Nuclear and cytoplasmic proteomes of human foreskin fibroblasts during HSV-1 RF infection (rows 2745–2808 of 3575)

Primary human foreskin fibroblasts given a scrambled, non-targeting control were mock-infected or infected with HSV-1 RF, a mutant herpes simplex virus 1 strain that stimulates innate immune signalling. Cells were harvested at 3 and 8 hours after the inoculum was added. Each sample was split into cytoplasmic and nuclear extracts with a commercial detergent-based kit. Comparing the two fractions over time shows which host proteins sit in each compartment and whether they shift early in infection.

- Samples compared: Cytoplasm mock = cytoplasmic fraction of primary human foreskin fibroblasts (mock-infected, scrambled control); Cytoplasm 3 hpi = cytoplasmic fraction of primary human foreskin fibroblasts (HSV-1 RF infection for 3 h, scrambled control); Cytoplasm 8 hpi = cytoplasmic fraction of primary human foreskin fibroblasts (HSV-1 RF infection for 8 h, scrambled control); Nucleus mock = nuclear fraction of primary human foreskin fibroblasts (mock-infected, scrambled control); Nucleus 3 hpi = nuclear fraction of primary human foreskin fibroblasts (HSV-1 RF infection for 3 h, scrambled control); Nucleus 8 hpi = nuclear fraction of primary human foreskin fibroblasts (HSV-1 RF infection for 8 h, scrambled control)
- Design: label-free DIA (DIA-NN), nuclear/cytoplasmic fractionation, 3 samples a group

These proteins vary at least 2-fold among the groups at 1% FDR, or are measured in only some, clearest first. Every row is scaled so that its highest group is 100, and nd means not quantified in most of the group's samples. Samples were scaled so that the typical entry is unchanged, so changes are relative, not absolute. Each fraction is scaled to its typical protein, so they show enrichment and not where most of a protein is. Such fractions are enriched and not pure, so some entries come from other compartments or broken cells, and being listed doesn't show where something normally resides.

- Ethylmalonyl-CoA decarboxylase (ECHDC1) [Q9NTX5] [Cytoplasm mock = 100, Cytoplasm 3 hpi = 100, Cytoplasm 8 hpi = 87, Nucleus mock = 32, Nucleus 3 hpi = nd, Nucleus 8 hpi = 47]
- Cip1-interacting zinc finger protein (CIZ1) [Q9ULV3] [Cytoplasm mock = nd, Cytoplasm 3 hpi = nd, Cytoplasm 8 hpi = nd, Nucleus mock = 100, Nucleus 3 hpi = 99, Nucleus 8 hpi = 39]
- E3 ubiquitin-protein ligase NEDD4 (NEDD4) [P46934] [Cytoplasm mock = 91, Cytoplasm 3 hpi = 100, Cytoplasm 8 hpi = 98, Nucleus mock = 46, Nucleus 3 hpi = 43, Nucleus 8 hpi = 93]
- Cyclin-T1 (CCNT1) [O60563] [Cytoplasm mock = nd, Cytoplasm 3 hpi = nd, Cytoplasm 8 hpi = nd, Nucleus mock = 80, Nucleus 3 hpi = 100, Nucleus 8 hpi = 38]
- Very-long-chain (3R)-3-hydroxyacyl-CoA dehydratase 4 (HACD4) [Q5VWC8] [Cytoplasm mock = 38, Cytoplasm 3 hpi = 48, Cytoplasm 8 hpi = 40, Nucleus mock = 55, Nucleus 3 hpi = 60, Nucleus 8 hpi = 100]
- Small ribosomal subunit protein mS31 (MRPS31) [Q92665] [Cytoplasm mock = 85, Cytoplasm 3 hpi = 100, Cytoplasm 8 hpi = 85, Nucleus mock = 38, Nucleus 3 hpi = nd, Nucleus 8 hpi = nd]
- Sarcoplasmic/endoplasmic reticulum calcium ATPase 2 (ATP2A2) [P16615] [Cytoplasm mock = 100, Cytoplasm 3 hpi = 90, Cytoplasm 8 hpi = 65, Nucleus mock = 84, Nucleus 3 hpi = 50, Nucleus 8 hpi = 49]
- Protein phosphatase 1 regulatory subunit 12C (PPP1R12C) [Q9BZL4] [Cytoplasm mock = 89, Cytoplasm 3 hpi = 99, Cytoplasm 8 hpi = 100, Nucleus mock = 50, Nucleus 3 hpi = 47, Nucleus 8 hpi = 42]
- ADP-ribosylation factor 6 (ARF6) [P62330] [Cytoplasm mock = 100, Cytoplasm 3 hpi = 99, Cytoplasm 8 hpi = 92, Nucleus mock = 50, Nucleus 3 hpi = 48, Nucleus 8 hpi = 47]
- Transcription elongation factor A protein 1 (TCEA1) [P23193] [Cytoplasm mock = 100, Cytoplasm 3 hpi = 95, Cytoplasm 8 hpi = 98, Nucleus mock = nd, Nucleus 3 hpi = nd, Nucleus 8 hpi = 44]
- Protocadherin-18 (PCDH18) [Q9HCL0] [Cytoplasm mock = 26, Cytoplasm 3 hpi = 22, Cytoplasm 8 hpi = nd, Nucleus mock = 100, Nucleus 3 hpi = 50, Nucleus 8 hpi = nd]
- Nucleolysin TIAR (TIAL1) [Q01085] [Cytoplasm mock = 44, Cytoplasm 3 hpi = 40, Cytoplasm 8 hpi = 42, Nucleus mock = 85, Nucleus 3 hpi = 100, Nucleus 8 hpi = 53]
- Protein bicaudal D homolog 2 (BICD2) [Q8TD16] [Cytoplasm mock = 93, Cytoplasm 3 hpi = 95, Cytoplasm 8 hpi = 100, Nucleus mock = 49, Nucleus 3 hpi = 23, Nucleus 8 hpi = 35]
- Vacuolar protein sorting-associated protein 28 homolog (VPS28) [Q9UK41] [Cytoplasm mock = 100, Cytoplasm 3 hpi = 99, Cytoplasm 8 hpi = 96, Nucleus mock = 50, Nucleus 3 hpi = 45, Nucleus 8 hpi = 55]
- Protein mono-ADP-ribosyltransferase PARP4 (PARP4) [Q9UKK3] [Cytoplasm mock = 91, Cytoplasm 3 hpi = 99, Cytoplasm 8 hpi = 100, Nucleus mock = 93, Nucleus 3 hpi = 44, Nucleus 8 hpi = 68]
- Heme oxygenase 2 (HMOX2) [P30519] [Cytoplasm mock = 98, Cytoplasm 3 hpi = 100, Cytoplasm 8 hpi = 100, Nucleus mock = 40, Nucleus 3 hpi = nd, Nucleus 8 hpi = nd]
- Surfeit locus protein 4 (SURF4) [O15260] [Cytoplasm mock = 97, Cytoplasm 3 hpi = 100, Cytoplasm 8 hpi = 90, Nucleus mock = 40, Nucleus 3 hpi = 45, Nucleus 8 hpi = 49]
- Spliceosome associated factor 3, U4/U6 recycling protein (SART3) [Q15020] [Cytoplasm mock = 72, Cytoplasm 3 hpi = 83, Cytoplasm 8 hpi = 87, Nucleus mock = 100, Nucleus 3 hpi = 92, Nucleus 8 hpi = 49]
- Rootletin (CROCC) [Q5TZA2] [Cytoplasm mock = 42, Cytoplasm 3 hpi = nd, Cytoplasm 8 hpi = 18, Nucleus mock = 98, Nucleus 3 hpi = 100, Nucleus 8 hpi = 63]
- Tumor necrosis factor receptor superfamily member 10B (TNFRSF10B) [O14763] [Cytoplasm mock = 100, Cytoplasm 3 hpi = 94, Cytoplasm 8 hpi = 63, Nucleus mock = 28, Nucleus 3 hpi = 29, Nucleus 8 hpi = nd]
- Large ribosomal subunit protein eL24 (RPL24) [P83731] [Cytoplasm mock = 93, Cytoplasm 3 hpi = 90, Cytoplasm 8 hpi = 100, Nucleus mock = 55, Nucleus 3 hpi = 40, Nucleus 8 hpi = 61]
- Zinc finger protein 593 (ZNF593) [O00488] [Cytoplasm mock = 46, Cytoplasm 3 hpi = 39, Cytoplasm 8 hpi = 45, Nucleus mock = 100, Nucleus 3 hpi = 99, Nucleus 8 hpi = 60]
- Syntaxin-binding protein 5 (STXBP5) [Q5T5C0] [Cytoplasm mock = 73, Cytoplasm 3 hpi = 76, Cytoplasm 8 hpi = 81, Nucleus mock = 40, Nucleus 3 hpi = 27, Nucleus 8 hpi = 100]
- Epidermal growth factor receptor (EGFR) [P00533] [Cytoplasm mock = 99, Cytoplasm 3 hpi = 100, Cytoplasm 8 hpi = 99, Nucleus mock = 68, Nucleus 3 hpi = 46, Nucleus 8 hpi = 63]
- Ezrin (EZR) [P15311] [Cytoplasm mock = 47, Cytoplasm 3 hpi = 51, Cytoplasm 8 hpi = 52, Nucleus mock = 100, Nucleus 3 hpi = 78, Nucleus 8 hpi = 92]
- Spermatogenesis-associated serine-rich protein 2 (SPATS2) [Q86XZ4] [Cytoplasm mock = 100, Cytoplasm 3 hpi = 76, Cytoplasm 8 hpi = 85, Nucleus mock = 38, Nucleus 3 hpi = 34, Nucleus 8 hpi = 24]
- Proteasome subunit beta type-6 (PSMB6) [P28072] [Cytoplasm mock = 60, Cytoplasm 3 hpi = 59, Cytoplasm 8 hpi = 75, Nucleus mock = 100, Nucleus 3 hpi = 96, Nucleus 8 hpi = 48]
- Ubiquitin-associated domain-containing protein 2 (UBAC2) [Q8NBM4] [Cytoplasm mock = 36, Cytoplasm 3 hpi = 49, Cytoplasm 8 hpi = 24, Nucleus mock = 91, Nucleus 3 hpi = 100, Nucleus 8 hpi = nd]
- 72 kDa type IV collagenase (MMP2) [P08253] [Cytoplasm mock = 100, Cytoplasm 3 hpi = 38, Cytoplasm 8 hpi = 24, Nucleus mock = 51, Nucleus 3 hpi = 26, Nucleus 8 hpi = 33]
- Syntaxin-12 (STX12) [Q86Y82] [Cytoplasm mock = 93, Cytoplasm 3 hpi = 100, Cytoplasm 8 hpi = 98, Nucleus mock = 59, Nucleus 3 hpi = 45, Nucleus 8 hpi = 69]
- Golgi apparatus protein 1 (GLG1) [Q92896] [Cytoplasm mock = 68, Cytoplasm 3 hpi = 61, Cytoplasm 8 hpi = 44, Nucleus mock = 100, Nucleus 3 hpi = 64, Nucleus 8 hpi = 60]
- 3'-5' RNA helicase YTHDC2 (YTHDC2) [Q9H6S0] [Cytoplasm mock = 42, Cytoplasm 3 hpi = 36, Cytoplasm 8 hpi = 42, Nucleus mock = 34, Nucleus 3 hpi = 100, Nucleus 8 hpi = nd]
- Exocyst complex component 1 (EXOC1) [Q9NV70] [Cytoplasm mock = 100, Cytoplasm 3 hpi = 86, Cytoplasm 8 hpi = 92, Nucleus mock = nd, Nucleus 3 hpi = nd, Nucleus 8 hpi = 31]
- Protein YIPF3 (YIPF3) [Q9GZM5] [Cytoplasm mock = 100, Cytoplasm 3 hpi = 100, Cytoplasm 8 hpi = 91, Nucleus mock = 34, Nucleus 3 hpi = nd, Nucleus 8 hpi = nd]
- Phosphorylated adapter RNA export protein (PHAX) [Q9H814] [Cytoplasm mock = 93, Cytoplasm 3 hpi = 99, Cytoplasm 8 hpi = 100, Nucleus mock = 32, Nucleus 3 hpi = 30, Nucleus 8 hpi = nd]
- Proteasome subunit beta type-1 (PSMB1) [P20618] [Cytoplasm mock = 56, Cytoplasm 3 hpi = 53, Cytoplasm 8 hpi = 60, Nucleus mock = 97, Nucleus 3 hpi = 100, Nucleus 8 hpi = 47]
- Choline transporter-like protein 2 (SLC44A2) [Q8IWA5] [Cytoplasm mock = 100, Cytoplasm 3 hpi = 83, Cytoplasm 8 hpi = 96, Nucleus mock = 51, Nucleus 3 hpi = 34, Nucleus 8 hpi = nd]
- BRISC and BRCA1-A complex member 2 (BABAM2) [Q9NXR7] [Cytoplasm mock = 81, Cytoplasm 3 hpi = 100, Cytoplasm 8 hpi = 96, Nucleus mock = 49, Nucleus 3 hpi = 36, Nucleus 8 hpi = nd]
- CREB-binding protein (CREBBP) [Q92793] [Cytoplasm mock = 39, Cytoplasm 3 hpi = nd, Cytoplasm 8 hpi = 32, Nucleus mock = 100, Nucleus 3 hpi = 97, Nucleus 8 hpi = nd]
- Cathepsin K (CTSK) [P43235] [Cytoplasm mock = 61, Cytoplasm 3 hpi = 50, Cytoplasm 8 hpi = 43, Nucleus mock = 100, Nucleus 3 hpi = 86, Nucleus 8 hpi = 82]
- Mapk-regulated corepressor-interacting protein 1 (MCRIP1) [C9JLW8] [Cytoplasm mock = 90, Cytoplasm 3 hpi = 100, Cytoplasm 8 hpi = 86, Nucleus mock = 30, Nucleus 3 hpi = nd, Nucleus 8 hpi = nd]
- E3 ubiquitin-protein ligase ZFP91 (ZFP91) [Q96JP5] [Cytoplasm mock = 36, Cytoplasm 3 hpi = 44, Cytoplasm 8 hpi = 58, Nucleus mock = 100, Nucleus 3 hpi = nd, Nucleus 8 hpi = nd]
- Ras association domain-containing protein 8 (RASSF8) [Q8NHQ8] [Cytoplasm mock = 45, Cytoplasm 3 hpi = 34, Cytoplasm 8 hpi = 40, Nucleus mock = 100, Nucleus 3 hpi = 98, Nucleus 8 hpi = 62]
- Cytochrome c oxidase assembly protein COX20, mitochondrial (COX20) [Q5RI15] [Cytoplasm mock = 46, Cytoplasm 3 hpi = 49, Cytoplasm 8 hpi = 48, Nucleus mock = 75, Nucleus 3 hpi = 82, Nucleus 8 hpi = 100]
- Phosphoinositide 3-kinase regulatory subunit 4 (PIK3R4) [Q99570] [Cytoplasm mock = 99, Cytoplasm 3 hpi = 100, Cytoplasm 8 hpi = 99, Nucleus mock = 39, Nucleus 3 hpi = 52, Nucleus 8 hpi = nd]
- Cofilin-2 (CFL2) [Q9Y281] [Cytoplasm mock = 48, Cytoplasm 3 hpi = 52, Cytoplasm 8 hpi = 54, Nucleus mock = 75, Nucleus 3 hpi = 81, Nucleus 8 hpi = 100]
- Type 2 phosphatidylinositol 4,5-bisphosphate 4-phosphatase (PIP4P2) [Q8N4L2] [Cytoplasm mock = 49, Cytoplasm 3 hpi = 46, Cytoplasm 8 hpi = 52, Nucleus mock = 100, Nucleus 3 hpi = 79, Nucleus 8 hpi = 84]
- Prolyl endopeptidase (PREP) [P48147] [Cytoplasm mock = 45, Cytoplasm 3 hpi = 46, Cytoplasm 8 hpi = 48, Nucleus mock = 27, Nucleus 3 hpi = 32, Nucleus 8 hpi = 100]
- Leucine-rich repeat-containing protein 59 (LRRC59) [Q96AG4] [Cytoplasm mock = 99, Cytoplasm 3 hpi = 84, Cytoplasm 8 hpi = 95, Nucleus mock = 60, Nucleus 3 hpi = 48, Nucleus 8 hpi = 100]
- Lysine-specific demethylase 5A (KDM5A) [P29375] [Cytoplasm mock = nd, Cytoplasm 3 hpi = 28, Cytoplasm 8 hpi = nd, Nucleus mock = 95, Nucleus 3 hpi = 100, Nucleus 8 hpi = 49]
- Ubiquitin carboxyl-terminal hydrolase 11 (USP11) [P51784] [Cytoplasm mock = 97, Cytoplasm 3 hpi = 100, Cytoplasm 8 hpi = 86, Nucleus mock = 49, Nucleus 3 hpi = 41, Nucleus 8 hpi = nd]
- Membrane-bound acylglycerophosphatidylinositol O-acyltransferase MBOAT7 (MBOAT7) [Q96N66] [Cytoplasm mock = 52, Cytoplasm 3 hpi = 48, Cytoplasm 8 hpi = 54, Nucleus mock = 94, Nucleus 3 hpi = 89, Nucleus 8 hpi = 100]
- DnaJ homolog subfamily C member 2 (DNAJC2) [Q99543] [Cytoplasm mock = 95, Cytoplasm 3 hpi = 100, Cytoplasm 8 hpi = 98, Nucleus mock = 24, Nucleus 3 hpi = 36, Nucleus 8 hpi = nd]
- E3 ubiquitin-protein ligase HECTD1 (HECTD1) [Q9ULT8] [Cytoplasm mock = 32, Cytoplasm 3 hpi = 29, Cytoplasm 8 hpi = 26, Nucleus mock = nd, Nucleus 3 hpi = nd, Nucleus 8 hpi = 100]
- THAP domain-containing protein 11 (THAP11) [Q96EK4] [Cytoplasm mock = nd, Cytoplasm 3 hpi = nd, Cytoplasm 8 hpi = nd, Nucleus mock = 100, Nucleus 3 hpi = 83, Nucleus 8 hpi = 25]
- BTB/POZ domain-containing protein 2 (BTBD2) [Q9BX70] [Cytoplasm mock = nd, Cytoplasm 3 hpi = 33, Cytoplasm 8 hpi = nd, Nucleus mock = 100, Nucleus 3 hpi = 99, Nucleus 8 hpi = nd]
- Large ribosomal subunit protein uL15m (MRPL15) [Q9P015] [Cytoplasm mock = 95, Cytoplasm 3 hpi = 91, Cytoplasm 8 hpi = 100, Nucleus mock = 47, Nucleus 3 hpi = 34, Nucleus 8 hpi = 39]
- Protein cholesin (CHLSN) [Q9BRJ6] [Cytoplasm mock = 43, Cytoplasm 3 hpi = 52, Cytoplasm 8 hpi = 32, Nucleus mock = 95, Nucleus 3 hpi = 100, Nucleus 8 hpi = 95]
- Dynamin-1 (DNM1) [Q05193] [Cytoplasm mock = 86, Cytoplasm 3 hpi = 100, Cytoplasm 8 hpi = 80, Nucleus mock = 45, Nucleus 3 hpi = 41, Nucleus 8 hpi = 27]
- Telomere length regulation protein TEL2 homolog (TELO2) [Q9Y4R8] [Cytoplasm mock = 100, Cytoplasm 3 hpi = 83, Cytoplasm 8 hpi = 77, Nucleus mock = nd, Nucleus 3 hpi = 29, Nucleus 8 hpi = 74]
- DNA damage-binding protein 2 (DDB2) [Q92466] [Cytoplasm mock = 94, Cytoplasm 3 hpi = 91, Cytoplasm 8 hpi = 100, Nucleus mock = 41, Nucleus 3 hpi = nd, Nucleus 8 hpi = nd]
- Interferon-inducible double-stranded RNA-dependent protein kinase activator A (PRKRA) [O75569] [Cytoplasm mock = 93, Cytoplasm 3 hpi = 100, Cytoplasm 8 hpi = 95, Nucleus mock = 53, Nucleus 3 hpi = 38, Nucleus 8 hpi = 74]
- Craniofacial development protein 1 (CFDP1) [Q9UEE9] [Cytoplasm mock = 73, Cytoplasm 3 hpi = 100, Cytoplasm 8 hpi = 62, Nucleus mock = 20, Nucleus 3 hpi = nd, Nucleus 8 hpi = nd]
- Proline-rich AKT1 substrate 1 (AKT1S1) [Q96B36] [Cytoplasm mock = 88, Cytoplasm 3 hpi = 98, Cytoplasm 8 hpi = 100, Nucleus mock = 45, Nucleus 3 hpi = 42, Nucleus 8 hpi = nd]